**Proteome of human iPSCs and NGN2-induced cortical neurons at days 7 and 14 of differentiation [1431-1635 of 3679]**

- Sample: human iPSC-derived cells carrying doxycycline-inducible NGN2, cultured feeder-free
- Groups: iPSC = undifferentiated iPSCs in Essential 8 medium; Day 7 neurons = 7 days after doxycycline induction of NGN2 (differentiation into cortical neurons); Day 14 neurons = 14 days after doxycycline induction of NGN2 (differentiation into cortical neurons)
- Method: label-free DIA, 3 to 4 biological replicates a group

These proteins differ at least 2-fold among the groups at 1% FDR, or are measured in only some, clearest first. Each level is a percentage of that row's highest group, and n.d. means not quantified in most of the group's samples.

| symbol | description | iPSC | Day 7 neurons | Day 14 neurons |
| --- | --- | --- | --- | --- |
| KDM1B | Lysine-specific histone demethylase 2 | 24 | 100 | 100 |
| ZNF579 | Zinc finger protein 579 | 33 | 100 | 94 |
| RPS4Y1 | Small ribosomal subunit protein eS4, Y isoform 1 | 100 | 31 | 32 |
| MMP24 | Matrix metalloproteinase-24 | 100 | 25 | 29 |
| HK1 | Hexokinase-1 | 37 | 86 | 100 |
| YTHDF2 | YTH domain-containing family protein 2 | 100 | 40 | 26 |
| RPTOR | Regulatory-associated protein of mTOR | 33 | 86 | 100 |
| CDC40 | Pre-mRNA-processing factor 17 | 100 | 37 | 33 |
| CAD | Multifunctional protein CAD | 100 | 41 | 37 |
| RBPJ | Recombining binding protein suppressor of hairless | 100 | 38 | 34 |
| GPC1 | Glypican-1 | 35 | 39 | 100 |
| DCTN5 | Dynactin subunit 5 | 29 | 100 | 83 |
| PEX11B | Peroxisomal membrane protein 11B | 27 | 85 | 100 |
| SLC12A2 | Solute carrier family 12 member 2 | 36 | 93 | 100 |
| EXOSC6 | Exosome complex component MTR3 | 100 | 46 | 35 |
| RABGEF1 | Rab5 GDP/GTP exchange factor | 35 | 90 | 100 |
| AGRN | Agrin | 32 | 41 | 100 |
| CBFB | Core-binding factor subunit beta | 30 | 100 | 71 |
| NUP50 | Nuclear pore complex protein Nup50 | 100 | 40 | 31 |
| KMT2D | Histone-lysine N-methyltransferase 2D | 100 | 36 | 31 |
| CIT | Citron Rho-interacting kinase | 100 | n.d. | 30 |
| RRAGC | Ras-related GTP-binding protein C | 26 | 82 | 100 |
| RRS1 | Ribosome biogenesis regulatory protein homolog | 100 | 50 | 33 |
| MKLN1 | Muskelin | 100 | 28 | 31 |
| ZYX | Zyxin | 100 | 45 | 28 |
| TRAPPC10 | Trafficking protein particle complex subunit 10 | 34 | 97 | 100 |
| DAZAP1 | DAZ-associated protein 1 | 100 | 47 | 35 |
| XYLT2 | Xylosyltransferase 2 | 100 | 21 | 36 |
| LRRTM4 | Leucine-rich repeat transmembrane neuronal protein 4 | 20 | 100 | 53 |
| ARHGEF12 | Rho guanine nucleotide exchange factor 12 | 34 | 79 | 100 |
| CDH6 | Cadherin-6 | 24 | 38 | 100 |
| POGLUT3 | Protein O-glucosyltransferase 3 | 100 | 28 | 26 |
| RBBP4 | Histone-binding protein RBBP4 | 100 | 40 | 36 |
| COTL1 | Coactosin-like protein | 33 | 100 | 91 |
| DOCK1 | Dedicator of cytokinesis protein 1 | 100 | 33 | 59 |
| GPHN | Gephyrin | 30 | 92 | 100 |
| CTNNA1 | Catenin alpha-1 | 100 | 36 | 37 |
| MTRF1L | Peptide chain release factor 1-like, mitochondrial | 34 | 100 | 98 |
| NFYC | Nuclear transcription factor Y subunit gamma | 100 | 45 | 33 |
| LDHA | L-lactate dehydrogenase A chain | 100 | 54 | 32 |
| ECD | Protein ecdysoneless homolog | 100 | 36 | 33 |
| DDX54 | ATP-dependent RNA helicase DDX54 | 100 | 35 | 31 |
| CEP78 | Centrosomal protein of 78 kDa | 100 | 25 | 36 |
| GSDMD | Gasdermin-D | 100 | 25 | 28 |
| SRGAP1 | SLIT-ROBO Rho GTPase-activating protein 1 | 27 | 69 | 100 |
| CTDSPL2 | CTD small phosphatase-like protein 2 | 100 | 28 | 38 |
| ERAL1 | GTPase Era, mitochondrial | 100 | 30 | 35 |
| CDK7 | Cyclin-dependent kinase 7 | 100 | 30 | 22 |
| SLC5A6 | Sodium-dependent multivitamin transporter | 100 | 30 | 49 |
| OSBPL5 | Oxysterol-binding protein-related protein 5 | 34 | 100 | 87 |
| ZMYM1 | Zinc finger MYM-type protein 1 | 100 | 23 | 28 |
| MBOAT2 | Membrane-bound glycerophospholipid O-acyltransferase 2 | 29 | 96 | 100 |
| SLC44A1 | Choline transporter-like protein 1 | 100 | 33 | 39 |
| KRT7 | Keratin, type II cytoskeletal 7 | 100 | 38 | 32 |
| PPP1R21 | Protein phosphatase 1 regulatory subunit 21 | 33 | 100 | 90 |
| PCDHGB5 | Protocadherin gamma-B5 | 27 | 70 | 100 |
| RRP1B | Ribosomal RNA processing protein 1 homolog B | 100 | 40 | 35 |
| RPLP0 | Large ribosomal subunit protein uL10 | 100 | 48 | 37 |
| GABRB3 | Gamma-aminobutyric acid receptor subunit beta-3 | 87 | 21 | 100 |
| RBM7 | RNA-binding protein 7 | 100 | 36 | 32 |
| OGFOD1 | Prolyl 3-hydroxylase OGFOD1 | 100 | 35 | 33 |
| TTYH3 | Protein tweety homolog 3 | 24 | 72 | 100 |
| SUMO1 | Small ubiquitin-related modifier 1 | 100 | 38 | 33 |
| PCDH10 | Protocadherin-10 | n.d. | 26 | 100 |
| ERBIN | Erbin | 100 | 29 | 46 |
| IGSF9B | Protein turtle homolog B | 29 | 93 | 100 |
| RPS21 | Small ribosomal subunit protein eS21 | 100 | 39 | 26 |
| EIF3G | Eukaryotic translation initiation factor 3 subunit G | 100 | 41 | 32 |
| KRI1 | Protein KRI1 homolog | 100 | 30 | 24 |
| PRKACA | cAMP-dependent protein kinase catalytic subunit alpha | 28 | 81 | 100 |
| PES1 | Pescadillo homolog | 100 | 34 | 34 |
| GNB2 | Guanine nucleotide-binding protein G(I)/G(S)/G(T) subunit beta-2 | 34 | 77 | 100 |
| XPA | DNA repair protein complementing XP-A cells | 26 | 86 | 100 |
| CRIP1 | Cysteine-rich protein 1 | 33 | 100 | 28 |
| BAG1 | BAG family molecular chaperone regulator 1 | 28 | 93 | 100 |
| EFNA5 | Ephrin-A5 | 22 | 67 | 100 |
| PLPP3 | Phospholipid phosphatase 3 | 100 | n.d. | 34 |
| RIMS2 | Regulating synaptic membrane exocytosis protein 2 | 28 | 81 | 100 |
| FAHD1 | Oxaloacetate tautomerase FAHD1, mitochondrial | 34 | 98 | 100 |
| PDE4DIP | Myomegalin | 33 | 100 | 74 |
| SPOCK2 | Testican-2 | n.d. | 27 | 100 |
| OXCT1 | Succinyl-CoA:3-ketoacid coenzyme A transferase 1, mitochondrial | 37 | 78 | 100 |
| FZD2 | Frizzled-2 | 100 | 26 | 39 |
| CTNNAL1 | Alpha-catulin | 100 | n.d. | 20 |
| MAPK7 | Mitogen-activated protein kinase 7 | 36 | 99 | 100 |
| TSC1 | Hamartin | 36 | 99 | 100 |
| RNASEH2B | Ribonuclease H2 subunit B | 100 | 35 | 30 |
| PAK1IP1 | p21-activated protein kinase-interacting protein 1 | 100 | 31 | 29 |
| KIAA0930 | Uncharacterized protein KIAA0930 | 32 | 69 | 100 |
| PLA2G15 | Lysosomal phospholipase A and acyltransferase | 23 | 73 | 100 |
| PAICS | Bifunctional phosphoribosylaminoimidazole carboxylase/phosphoribosylaminoimidazole succinocarboxamide synthetase | 100 | 48 | 36 |
| NBEAL2 | Neurobeachin-like protein 2 | 100 | 23 | 30 |
| TFB2M | Dimethyladenosine transferase 2, mitochondrial | 100 | 30 | 29 |
| FNDC3B | Fibronectin type III domain-containing protein 3B | 100 | 27 | 40 |
| HAUS8 | HAUS augmin-like complex subunit 8 | 100 | 29 | 37 |
| NUP37 | Nucleoporin Nup37 | 100 | 38 | 33 |
| YBX1 | Y-box-binding protein 1 | 100 | 38 | 30 |
| LGALS1 | Galectin-1 | 100 | 84 | 31 |
| TSEN54 | tRNA-splicing endonuclease subunit Sen54 | 100 | 24 | 37 |
| CDC73 | Parafibromin | 100 | 41 | 38 |
| C8orf82 | UPF0598 protein C8orf82 | 32 | 100 | 97 |
| GYS1 | Glycogen [starch] synthase, muscle | 35 | 100 | 94 |
| CFAP410 | Cilia- and flagella-associated protein 410 | 22 | 36 | 100 |
| LRRC57 | Leucine-rich repeat-containing protein 57 | 29 | 85 | 100 |
| OAT | Ornithine aminotransferase, mitochondrial | 100 | 34 | 35 |
| DDX42 | ATP-dependent RNA helicase DDX42 | 100 | 42 | 34 |
| PPWD1 | Peptidylprolyl isomerase domain and WD repeat-containing protein 1 | 100 | 36 | 34 |
| AK4 | Adenylate kinase 4, mitochondrial | 100 | 36 | 38 |
| TMEM131L | Transmembrane protein 131-like | 100 | 23 | 21 |
| ZNF146 | Zinc finger protein OZF | 100 | 25 | 41 |
| CRBN | Protein cereblon | 32 | 100 | 94 |
| RAB2A | Ras-related protein Rab-2A | 35 | 81 | 100 |
| ANKFY1 | Rabankyrin-5 | 37 | 87 | 100 |
| VPS8 | Vacuolar protein sorting-associated protein 8 homolog | 35 | 88 | 100 |
| PCIF1 | mRNA (2'-O-methyladenosine-N(6)-)-methyltransferase | 34 | 100 | 95 |
| STAT5B | Signal transducer and activator of transcription 5B | 100 | 27 | 55 |
| GATD1 | Glutamine amidotransferase-like class 1 domain-containing protein 1 | 30 | 100 | 91 |
| UTP25 | U3 small nucleolar RNA-associated protein 25 homolog | 100 | 33 | 33 |
| RPS6KA5 | Ribosomal protein S6 kinase alpha-5 | 26 | 100 | 85 |
| ADD3 | Gamma-adducin | 100 | 34 | 66 |
| CALM1/CALM2/CALM3 | Calmodulin-1 | 20 | 100 | 61 |
| ASPM | Abnormal spindle-like microcephaly-associated protein | 56 | 29 | 100 |
| ZNF134 | Zinc finger protein 134 | 100 | n.d. | 17 |
| ALAS1 | 5-aminolevulinate synthase, non-specific, mitochondrial | 100 | 27 | 44 |
| ATP8A2 | Phospholipid-transporting ATPase IB | n.d. | 31 | 100 |
| MICALL1 | MICAL-like protein 1 | 31 | 93 | 100 |
| RAPGEF1 | Rap guanine nucleotide exchange factor 1 | 35 | 85 | 100 |
| EHMT1 | Histone-lysine N-methyltransferase EHMT1 | 100 | 36 | 43 |
| AGPAT1 | 1-acyl-sn-glycerol-3-phosphate acyltransferase alpha | 31 | 100 | 94 |
| GEMIN6 | Gem-associated protein 6 | 100 | 47 | 34 |
| NT5C2 | Cytosolic purine 5'-nucleotidase | 33 | 100 | 86 |
| TYSND1 | Peroxisomal leader peptide-processing protease | 100 | 22 | 33 |
| EXOSC4 | Exosome complex component RRP41 | 100 | 50 | 37 |
| SH3BGRL3 | SH3 domain-binding glutamic acid-rich-like protein 3 | 24 | 100 | 67 |
| IDH3G | Isocitrate dehydrogenase [NAD] subunit gamma, mitochondrial | 34 | 87 | 100 |
| DSN1 | Kinetochore-associated protein DSN1 homolog | 100 | 28 | 46 |
| SNX13 | Sorting nexin-13 | 28 | 86 | 100 |
| EXOC1 | Exocyst complex component 1 | 38 | 94 | 100 |
| GOLGA5 | Golgin subfamily A member 5 | 100 | 61 | 34 |
| OCRL | Inositol polyphosphate 5-phosphatase OCRL | 38 | 100 | 97 |
| NAP1L1 | Nucleosome assembly protein 1-like 1 | 100 | 32 | 33 |
| ETFRF1 | Electron transfer flavoprotein regulatory factor 1 | 30 | 93 | 100 |
| CCDC127 | Coiled-coil domain-containing protein 127 | 32 | 89 | 100 |
| TAOK2 | Serine/threonine-protein kinase TAO2 | 33 | 86 | 100 |
| PTS | 6-pyruvoyl tetrahydrobiopterin synthase | 28 | 100 | 97 |
| MYO9B | Unconventional myosin-IXb | 100 | 31 | 56 |
| TRIM21 | E3 ubiquitin-protein ligase TRIM21 | 31 | 100 | 63 |
| RAPGEF2 | Rap guanine nucleotide exchange factor 2 | 35 | 85 | 100 |
| MAN2A2 | Alpha-mannosidase 2x | 24 | 80 | 100 |
| KIF15 | Kinesin-like protein KIF15 | 100 | n.d. | 24 |
| RPS29 | Small ribosomal subunit protein uS14 | 100 | 39 | 26 |
| NOL11 | Nucleolar protein 11 | 100 | 31 | 31 |
| RDH10 | Retinol dehydrogenase 10 | 100 | n.d. | 17 |
| NIPSNAP1 | Protein NipSnap homolog 1 | 33 | 84 | 100 |
| STAU1 | Double-stranded RNA-binding protein Staufen homolog 1 | 100 | 47 | 37 |
| GGA2 | ADP-ribosylation factor-binding protein GGA2 | 100 | 29 | 35 |
| CAMKK1 | Calcium/calmodulin-dependent protein kinase kinase 1 | 23 | 100 | 91 |
| PGM2L1 | Glucose 1,6-bisphosphate synthase | 33 | 51 | 100 |
| TBC1D25 | TBC1 domain family member 25 | 23 | 82 | 100 |
| ETFDH | Electron transfer flavoprotein-ubiquinone oxidoreductase, mitochondrial | 31 | 86 | 100 |
| EXOSC2 | Exosome complex component RRP4 | 100 | 44 | 35 |
| NEDD4L | E3 ubiquitin-protein ligase NEDD4-like | 34 | 100 | 95 |
| CCDC50 | Coiled-coil domain-containing protein 50 | 32 | 100 | 44 |
| POLR1A | DNA-directed RNA polymerase I subunit RPA1 | 100 | 35 | 39 |
| ACOT9 | Acyl-coenzyme A thioesterase 9, mitochondrial | 38 | 81 | 100 |
| NCOR2 | Nuclear receptor corepressor 2 | 100 | 42 | 31 |
| BOD1 | Biorientation of chromosomes in cell division protein 1 | 100 | 37 | 32 |
| CRYZL1 | Quinone oxidoreductase-like protein 1 | 36 | 100 | 89 |
| RPS10 | Small ribosomal subunit protein eS10 | 100 | 38 | 35 |
| PRDX2 | Peroxiredoxin-2 | 36 | 92 | 100 |
| NR2C2AP | Nuclear receptor 2C2-associated protein | 100 | 40 | 31 |
| IRF3 | Interferon regulatory factor 3 | 100 | 40 | 35 |
| BCL2L11 | Bcl-2-like protein 11 | 23 | 100 | 84 |
| RAP2A | Ras-related protein Rap-2a | 15 | 80 | 100 |
| CUL4A | Cullin-4A | 100 | 37 | 38 |
| SBF2 | Myotubularin-related protein 13 | 33 | 74 | 100 |
| KIFC1 | Kinesin-like protein KIFC1 | 100 | n.d. | 24 |
| BCL2L1 | Bcl-2-like protein 1 | 37 | 94 | 100 |
| DCAF13 | DDB1- and CUL4-associated factor 13 | 100 | 37 | 37 |
| UBR5 | E3 ubiquitin-protein ligase UBR5 | 100 | 37 | 39 |
| PNPO | Pyridoxine-5'-phosphate oxidase | 29 | 94 | 100 |
| RALY | RNA-binding protein Raly | 39 | 100 | 94 |
| AKR7A2 | Aflatoxin B1 aldehyde reductase member 2 | 35 | 100 | 92 |
| RMC1 | Regulator of MON1-CCZ1 complex | 25 | 100 | 99 |
| ARHGEF1 | Rho guanine nucleotide exchange factor 1 | 100 | 39 | 33 |
| DYNC1I2 | Cytoplasmic dynein 1 intermediate chain 2 | 33 | 100 | 70 |
| UTP20 | Small subunit processome component 20 homolog | 100 | 35 | 39 |
| CCDC117 | Coiled-coil domain-containing protein 117 | 100 | 31 | 28 |
| SERPINE2 | Glia-derived nexin | 100 | 22 | 70 |
| UBE2A | Ubiquitin-conjugating enzyme E2 A | 100 | 47 | 33 |
| CCDC8 | Coiled-coil domain-containing protein 8 | 100 | n.d. | 29 |
| DECR1 | 2,4-dienoyl-CoA reductase [(3E)-enoyl-CoA-producing], mitochondrial | 38 | 85 | 100 |
| RBBP6 | E3 ubiquitin-protein ligase RBBP6 | 100 | 40 | 32 |
| NR6A1 | Nuclear receptor subfamily 6 group A member 1 | 36 | 100 | 81 |
| PALS2 | Protein PALS2 | 100 | 40 | 40 |
| GRIPAP1 | GRIP1-associated protein 1 | 34 | 100 | 96 |
| MGME1 | Mitochondrial genome maintenance exonuclease 1 | 100 | 34 | 40 |
| TIMM13 | Mitochondrial import inner membrane translocase subunit Tim13 | 100 | 32 | 26 |
| USP10 | Ubiquitin carboxyl-terminal hydrolase 10 | 100 | 40 | 36 |
| CPPED1 | Serine/threonine-protein phosphatase CPPED1 | 35 | 100 | 42 |
| CSRP1 | Cysteine and glycine-rich protein 1 | 100 | 28 | 29 |
| HECTD3 | E3 ubiquitin-protein ligase HECTD3 | 38 | 98 | 100 |
| LIN28B | Protein lin-28 homolog B | 35 | 100 | 83 |
| AAMP | Angio-associated migratory cell protein | 100 | 38 | 41 |
| VPS13C | Intermembrane lipid transfer protein VPS13C | 36 | 100 | 85 |